== Human plasma metabolites before, immediately after and 3 h after moderate-intensity cycling ==

Untrained men cycled continuously for 90 minutes at a fixed power near their first lactate threshold, a moderate, mainly aerobic effort. Blood plasma was taken before the session, right after it and 3 hours later, and analysed by untargeted HILIC LC-MS. Meals were standardised the day before, and all sessions took place before any training program.

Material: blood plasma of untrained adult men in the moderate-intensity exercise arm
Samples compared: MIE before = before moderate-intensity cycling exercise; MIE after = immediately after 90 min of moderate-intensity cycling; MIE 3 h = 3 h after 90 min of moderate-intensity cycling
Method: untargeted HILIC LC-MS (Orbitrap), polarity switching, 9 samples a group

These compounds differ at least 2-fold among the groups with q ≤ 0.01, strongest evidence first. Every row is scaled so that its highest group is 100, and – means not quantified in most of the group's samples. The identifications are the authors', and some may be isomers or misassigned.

Molecule	MIE before	MIE after	MIE 3 h
3-Hydroxybutyric acid	10	16	100
FA 20:1	13	33	100
FA 17:1	14	41	100
Oleic acid	14	36	100
Docosahexaenoic acid	21	23	100
FA 20:2	17	41	100
Arachidonic acid	27	35	100
2-Oxobutyric acid	41	30	100
FA 17:0	24	42	100
Taurochenodeoxycholic acid	100	49	19
Succinic acid	49	100	53
Glycochenodeoxycholic acid	100	56	25
Myristic acid	30	64	100
CAR 2:0	41	72	100
4-Hydroxybutyric acid	40	37	100
Glycocholic acid	100	47	27
2-Hydroxypyridine sulfate	100	73	42
CAR 8:0	39	74	100
CAR 10:0	35	74	100
S-Methylmethionine	100	74	48

Long-chain fatty acids such as oleic, arachidonic and docosahexaenoic acid, together with 3-hydroxybutyric acid and short- and medium-chain acylcarnitines, are highest 3 hours after exercise. This fits continued fat mobilisation, fatty-acid oxidation and ketogenesis during recovery. Conjugated bile acids (glycocholic, glycochenodeoxycholic, taurochenodeoxycholic acid) are highest before exercise and fall afterwards, and the 3-hour sample also reflects several hours without food.